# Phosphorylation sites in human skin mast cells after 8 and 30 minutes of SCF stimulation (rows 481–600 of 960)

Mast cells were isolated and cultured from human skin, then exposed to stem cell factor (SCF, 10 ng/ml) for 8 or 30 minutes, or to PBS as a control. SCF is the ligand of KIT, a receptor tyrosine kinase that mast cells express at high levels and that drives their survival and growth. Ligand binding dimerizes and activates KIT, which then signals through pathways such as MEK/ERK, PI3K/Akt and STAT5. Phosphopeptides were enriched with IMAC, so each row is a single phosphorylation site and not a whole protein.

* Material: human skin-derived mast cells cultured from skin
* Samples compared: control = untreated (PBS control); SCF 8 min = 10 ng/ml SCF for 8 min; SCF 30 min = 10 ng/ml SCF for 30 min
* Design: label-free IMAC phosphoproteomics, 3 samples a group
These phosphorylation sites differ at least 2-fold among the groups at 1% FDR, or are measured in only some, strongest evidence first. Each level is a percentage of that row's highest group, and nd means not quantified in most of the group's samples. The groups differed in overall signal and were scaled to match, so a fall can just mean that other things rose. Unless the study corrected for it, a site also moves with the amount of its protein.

* TPPP S160 Tubulin polymerization-promoting protein [O94811] | control = 100, SCF 8 min = 28, SCF 30 min = 24
* SAMSN1 S74 SAM domain-containing protein SAMSN-1 [Q9NSI8] | control = 32, SCF 8 min = 100, SCF 30 min = 80
* MANBA S146 and/or Y150 Beta-mannosidase [O00462] | control = 100, SCF 8 min = 60, SCF 30 min = 26
* LIMD1 S272 LIM domain-containing protein 1 [Q9UGP4] | control = 100, SCF 8 min = 29, SCF 30 min = 43
* MKI67 S2223 Proliferation marker protein Ki-67 [P46013] | control = 28, SCF 8 min = 73, SCF 30 min = 100
* MINK1 S778 Misshapen-like kinase 1 [Q8N4C8] | control = 100, SCF 8 min = nd, SCF 30 min = 21
* ACIN1 S990 Apoptotic chromatin condensation inducer in the nucleus [Q9UKV3] | control = 28, SCF 8 min = 75, SCF 30 min = 100
* DOCK11 S1237 Dedicator of cytokinesis protein 11 [Q5JSL3] | control = 100, SCF 8 min = 43, SCF 30 min = 31
* SH2D3C S22 SH2 domain-containing protein 3C [Q8N5H7] | control = 100, SCF 8 min = 34, SCF 30 min = 41
* NUMA1 S271 Nuclear mitotic apparatus protein 1 [Q14980] | control = 31, SCF 8 min = 53, SCF 30 min = 100
* PPP1R18 S368 Phostensin [Q6NYC8] | control = 27, SCF 8 min = 45, SCF 30 min = 100
* DKFZp586F0420 S70 Mitogen-activated protein kinase kinase kinase 7 [Q9UG54] | control = 34, SCF 8 min = 95, SCF 30 min = 100
* STAT5B S193 Signal transducer and activator of transcription 5B [P51692] | control = 29, SCF 8 min = 44, SCF 30 min = 100
* NOTCH2 S1778 Neurogenic locus notch homolog protein 2 [Q04721] | control = 21, SCF 8 min = 81, SCF 30 min = 100
* MDC1 S1775 Mediator of DNA damage checkpoint protein 1 [Q14676] | control = 30, SCF 8 min = 94, SCF 30 min = 100
* PIKFYVE S1754 1-phosphatidylinositol 3-phosphate 5-kinase [Q9Y2I7] | control = 100, SCF 8 min = 32, SCF 30 min = 33
* STX7 S131 Syntaxin-7 [O15400] | control = 25, SCF 8 min = 72, SCF 30 min = 100
* PPP3CB S471 Serine/threonine-protein phosphatase 2B catalytic subunit beta isoform [P16298] | control = 28, SCF 8 min = 59, SCF 30 min = 100
* BCAS3 S480 BCAS3 microtubule associated cell migration factor [Q9H6U6] | control = 100, SCF 8 min = 24, SCF 30 min = nd
* PLCL2 S17 Inactive phospholipase C-like protein 2 [Q9UPR0] | control = 33, SCF 8 min = 91, SCF 30 min = 100
* HYCC2 S430 Hyccin 2 [Q8IXS8] | control = 30, SCF 8 min = 100, SCF 30 min = 86
* CEP170 S1160 Centrosomal protein of 170 kDa [Q5SW79] | control = 28, SCF 8 min = 83, SCF 30 min = 100
* ABI2 S368 Abl interactor 2 [Q9NYB9] | control = 100, SCF 8 min = 37, SCF 30 min = 29
* LMNB1 S23 Lamin-B1 [P20700] | control = 33, SCF 8 min = 60, SCF 30 min = 100
* ATXN2 S728 Ataxin-2 [Q99700] | control = 100, SCF 8 min = 22, SCF 30 min = 23
* SRSF1 S199 Serine/arginine-rich splicing factor 1 [Q07955] | control = 100, SCF 8 min = 38, SCF 30 min = 34
* NUFIP2 S629 FMR1-interacting protein NUFIP2 [Q7Z417] | control = 27, SCF 8 min = 68, SCF 30 min = 100
* MICALL1 S578 MICAL-like protein 1 [Q8N3F8] | control = 100, SCF 8 min = 23, SCF 30 min = 30
* SRSF11 S207 Serine/arginine-rich splicing factor 11 [Q05519] | control = 28, SCF 8 min = 75, SCF 30 min = 100
* SIGLEC8 S421 Sialic acid-binding Ig-like lectin 8 [Q9NYZ4] | control = 20, SCF 8 min = 100, SCF 30 min = 89
* RALGAPB T379 Ral GTPase-activating protein subunit beta [Q86X10] | control = 100, SCF 8 min = 36, SCF 30 min = 29
* EIF4EBP2 T46 Eukaryotic translation initiation factor 4E-binding protein 2 [Q13542] | control = 20, SCF 8 min = nd, SCF 30 min = 100
* SENP1 S157 Sentrin-specific protease 1 [Q9P0U3] | control = 31, SCF 8 min = 85, SCF 30 min = 100
* BBX S159 HMG box transcription factor BBX [Q8WY36] | control = 24, SCF 8 min = 79, SCF 30 min = 100
* EHBP1L1 S310 EH domain-binding protein 1-like protein 1 [Q8N3D4] | control = 27, SCF 8 min = 100, SCF 30 min = 89
* APPL1 S401 DCC-interacting protein 13-alpha [Q9UKG1] | control = 100, SCF 8 min = 35, SCF 30 min = 32
* MRGPRX2 T321 Mas-related G-protein coupled receptor member X2 [Q96LB1] | control = 100, SCF 8 min = 51, SCF 30 min = 27
* ACIN1 S863 Apoptotic chromatin condensation inducer in the nucleus [Q9UKV3] | control = 24, SCF 8 min = 99, SCF 30 min = 100
* SRRM2 S2694 Serine/arginine repetitive matrix protein 2 [Q9UQ35] | control = 100, SCF 8 min = 62, SCF 30 min = 30
* ARL6IP4 S182 ADP-ribosylation factor-like protein 6-interacting protein 4 [Q66PJ3] | control = 100, SCF 8 min = 26, SCF 30 min = 26
* CCDC6 S244 Coiled-coil domain-containing protein 6 [Q16204] | control = 35, SCF 8 min = 82, SCF 30 min = 100
* DNPH1 S169 2'-deoxynucleoside 5'-phosphate N-hydrolase 1 [O43598] | control = 34, SCF 8 min = 62, SCF 30 min = 100
* IRS2 S620 Insulin receptor substrate 2 [Q9Y4H2] | control = 31, SCF 8 min = 68, SCF 30 min = 100
* ZNF318 S2091 Zinc finger protein 318 [Q5VUA4] | control = 100, SCF 8 min = 71, SCF 30 min = 26
* CARMIL1 S1261 F-actin-uncapping protein LRRC16A [Q5VZK9] | control = 28, SCF 8 min = 77, SCF 30 min = 100
* LRMP S1269 Lymphoid-restricted membrane protein [A0A1B0GU45] | control = 29, SCF 8 min = nd, SCF 30 min = 100
* DPF2 S142 Zinc finger protein ubi-d4 [Q92785] | control = 100, SCF 8 min = 58, SCF 30 min = 31
* WDR44 S344 WD repeat-containing protein 44 [Q5JSH3] | control = 100, SCF 8 min = 22, SCF 30 min = nd
* RBM26 S616 RNA-binding protein 26 [Q5T8P6] | control = 28, SCF 8 min = 43, SCF 30 min = 100
* STK11IP S599 Serine/threonine-protein kinase 11-interacting protein [Q8N1F8] | control = 27, SCF 8 min = 56, SCF 30 min = 100
* SEC61B S49 Protein transport protein Sec61 subunit beta [P60468] | control = 30, SCF 8 min = 61, SCF 30 min = 100
* PSMA5 S16 Proteasome subunit alpha type-5 [P28066] | control = 28, SCF 8 min = 49, SCF 30 min = 100
* ARL6IP6 S80 ADP-ribosylation factor-like protein 6-interacting protein 6 [Q8N6S5] | control = 26, SCF 8 min = 66, SCF 30 min = 100
* MAP4K1 S421 Mitogen-activated protein kinase kinase kinase kinase 1 [Q92918] | control = 29, SCF 8 min = 66, SCF 30 min = 100
* SRSF1 S201 Serine/arginine-rich splicing factor 1 [Q07955] | control = 100, SCF 8 min = 39, SCF 30 min = 35
* MPRIP S362 Myosin phosphatase Rho-interacting protein [Q6WCQ1] | control = 100, SCF 8 min = 24, SCF 30 min = nd
* CIC S1340 Protein capicua homolog [Q96RK0] | control = 27, SCF 8 min = 100, SCF 30 min = 63
* SYNRG S752 Synergin gamma [Q9UMZ2] | control = 26, SCF 8 min = 100, SCF 30 min = 92
* GCSAML Y110 Germinal center-associated signaling and motility-like protein [Q5JQS6] | control = 33, SCF 8 min = 95, SCF 30 min = 100
* EEIG1 S373 Early estrogen-induced gene 1 protein [Q5T9C2] | control = 31, SCF 8 min = 100, SCF 30 min = 94
* PHC3 S801 Polyhomeotic-like protein 3 [E7EX82] | control = 26, SCF 8 min = 100, SCF 30 min = 68
* TNS1 S1401 Tensin-1 [Q9HBL0] | control = 100, SCF 8 min = 30, SCF 30 min = nd
* HSPB1 S65 Heat shock protein beta-1 [P04792] | control = 30, SCF 8 min = 78, SCF 30 min = 100
* GTF2I T703 General transcription factor II-I [P78347] | control = nd, SCF 8 min = 100, SCF 30 min = 31
* DYNC1LI1 S510 Cytoplasmic dynein 1 light intermediate chain 1 [Q9Y6G9] | control = 30, SCF 8 min = 100, SCF 30 min = 98
* SRSF6 S314 Serine/arginine-rich splicing factor 6 [Q13247] | control = 100, SCF 8 min = 42, SCF 30 min = 30
* NIBAN1 S602 Protein Niban 1 [Q9BZQ8] | control = 28, SCF 8 min = 100, SCF 30 min = 85
* SAMSN1 S90 SAM domain-containing protein SAMSN-1 [Q9NSI8] | control = 31, SCF 8 min = 100, SCF 30 min = 73
* DOK1 S460 Docking protein 1 [Q99704] | control = 100, SCF 8 min = 30, SCF 30 min = 51
* CAMK1 T177 Calcium/calmodulin-dependent protein kinase type 1 [Q14012] | control = nd, SCF 8 min = 100, SCF 30 min = 29
* MARK2 S456 Serine/threonine-protein kinase MARK2 [Q7KZI7] | control = 100, SCF 8 min = 35, SCF 30 min = 45
* CASC3 S148 Protein CASC3 [O15234] | control = 100, SCF 8 min = 45, SCF 30 min = 34
* TBC1D10B T152 TBC1 domain family member 10B [Q4KMP7] | control = 100, SCF 8 min = nd, SCF 30 min = 27
* MYO9B S1356 Unconventional myosin-IXb [Q13459] | control = 100, SCF 8 min = 38, SCF 30 min = 32
* SCAF11 S1169 Protein SCAF11 [Q99590] | control = 29, SCF 8 min = 100, SCF 30 min = 83
* BAG3 S377 BAG family molecular chaperone regulator 3 [O95817] | control = 33, SCF 8 min = 100, SCF 30 min = 90
* RAB44 S745 Ras-related protein Rab-44 [Q7Z6P3] | control = 100, SCF 8 min = 33, SCF 30 min = 32
* LAT2 S135 Linker for activation of T-cells family member 2 [Q9GZY6] | control = 100, SCF 8 min = 36, SCF 30 min = 40
* RAPGEF2 S960 Rap guanine nucleotide exchange factor 2 [Q9Y4G8] | control = 28, SCF 8 min = 92, SCF 30 min = 100
* CCM2 S287 Cerebral cavernous malformations 2 protein [Q9BSQ5] | control = 28, SCF 8 min = 61, SCF 30 min = 100
* SYTL2 S278 Synaptotagmin-like protein 2 [Q9HCH5] | control = 29, SCF 8 min = 100, SCF 30 min = 100
* ARHGAP45 S23 Rho GTPase-activating protein 45 [Q92619] | control = 100, SCF 8 min = 35, SCF 30 min = 36
* ITSN2 S867 Intersectin-2 [A0A087WVF7] | control = 100, SCF 8 min = 28, SCF 30 min = 28
* NECAP2 T182 Adaptin ear-binding coat-associated protein 2 [Q9NVZ3] | control = 24, SCF 8 min = 97, SCF 30 min = 100
* MAP3K1 S1018 Mitogen-activated protein kinase kinase kinase 1 [Q13233] | control = 100, SCF 8 min = nd, SCF 30 min = 27
* RAB12 S21 Ras-related protein Rab-12 [Q6IQ22] | control = 100, SCF 8 min = 30, SCF 30 min = 39
* CD274 S283 Programmed cell death 1 ligand 1 [Q9NZQ7] | control = 100, SCF 8 min = 69, SCF 30 min = 34
* SH3KBP1 S410 SH3 domain-containing kinase-binding protein 1 [Q96B97] | control = 100, SCF 8 min = 34, SCF 30 min = 27
* RASAL3 S865 RAS protein activator like-3 [Q86YV0] | control = 27, SCF 8 min = 86, SCF 30 min = 100
* PCLO S1349 Protein piccolo [Q9Y6V0] | control = 100, SCF 8 min = 61, SCF 30 min = 37
* RAVER1 T463 Ribonucleoprotein PTB-binding 1 [Q8IY67] | control = 32, SCF 8 min = 100, SCF 30 min = 88
* NFATC2 S363 Nuclear factor of activated T-cells, cytoplasmic 2 [Q13469] | control = 36, SCF 8 min = 100, SCF 30 min = 100
* HDC S586 Histidine decarboxylase [P19113] | control = 30, SCF 8 min = 100, SCF 30 min = 100
* SPAG9 S203 C-Jun-amino-terminal kinase-interacting protein 4 [O60271] | control = 32, SCF 8 min = 87, SCF 30 min = 100
* MINDY1 S441 Ubiquitin carboxyl-terminal hydrolase MINDY-1 [Q8N5J2] | control = 33, SCF 8 min = 85, SCF 30 min = 100
* ULK1 S623 Serine/threonine-protein kinase ULK1 [O75385] | control = 25, SCF 8 min = 89, SCF 30 min = 100
* FASN T2204 Fatty acid synthase [P49327] | control = 32, SCF 8 min = 57, SCF 30 min = 100
* RASAL3 S859 RAS protein activator like-3 [Q86YV0] | control = 100, SCF 8 min = 38, SCF 30 min = 39
* TBC1D10B S678 TBC1 domain family member 10B [Q4KMP7] | control = 100, SCF 8 min = 39, SCF 30 min = 47
* RNF31 S466 E3 ubiquitin-protein ligase RNF31 [Q96EP0] | control = 35, SCF 8 min = 100, SCF 30 min = 83
* VAV1 S780 Proto-oncogene vav [P15498] | control = 100, SCF 8 min = 31, SCF 30 min = 31
* PPP1R9B S100 Neurabin-2 [Q96SB3] | control = 32, SCF 8 min = 100, SCF 30 min = 78
* HYCC1 S433 Hyccin [Q9BYI3] | control = 100, SCF 8 min = 42, SCF 30 min = 29
* RABEP1 S410 Rab GTPase-binding effector protein 1 [Q15276] | control = 100, SCF 8 min = 31, SCF 30 min = 30
* PDHA1 S232 Pyruvate dehydrogenase E1 component subunit alpha, somatic form, mitochondrial [P08559] | control = 100, SCF 8 min = 29, SCF 30 min = 34
* TANC1 S1503 Protein TANC1 [Q9C0D5] | control = 100, SCF 8 min = 37, SCF 30 min = 26
* EIF4G2 T508 Eukaryotic translation initiation factor 4 gamma 2 [P78344] | control = 100, SCF 8 min = 39, SCF 30 min = 34
* CHAMP1 S386 Chromosome alignment-maintaining phosphoprotein 1 [Q96JM3] | control = 29, SCF 8 min = 95, SCF 30 min = 100
* AGFG1 S362 Arf-GAP domain and FG repeat-containing protein 1 [P52594] | control = nd, SCF 8 min = 100, SCF 30 min = 30
* ADD3 S681 Gamma-adducin [Q9UEY8] | control = 100, SCF 8 min = 45, SCF 30 min = 37
* MKI67 S2344 Proliferation marker protein Ki-67 [P46013] | control = 30, SCF 8 min = 66, SCF 30 min = 100
* LIMK1 S310 LIM domain kinase 1 [P53667] | control = 100, SCF 8 min = 39, SCF 30 min = 35
* SLC39A11 S140 Zinc transporter ZIP11 [Q8N1S5] | control = 28, SCF 8 min = 67, SCF 30 min = 100
* DNM1L S616 Dynamin-1-like protein [O00429] | control = 32, SCF 8 min = 61, SCF 30 min = 100
* ATXN2 S784 Ataxin-2 [Q99700] | control = 100, SCF 8 min = 28, SCF 30 min = 38
* PALM2AKAP2 S951 PALM2-AKAP2 fusion protein [Q9Y2D5] | control = 28, SCF 8 min = 77, SCF 30 min = 100
* ZNF777 S47 Zinc finger protein 777 [Q9ULD5] | control = 33, SCF 8 min = 69, SCF 30 min = 100
* BLTP1 T3996 Bridge-like lipid transfer protein family member 1 [Q2LD37] | control = 32, SCF 8 min = 68, SCF 30 min = 100
* CD44 S706 CD44 antigen [P16070] | control = 100, SCF 8 min = 46, SCF 30 min = 25
* MYO9B T1346 Unconventional myosin-IXb [Q13459] | control = 33, SCF 8 min = 74, SCF 30 min = 100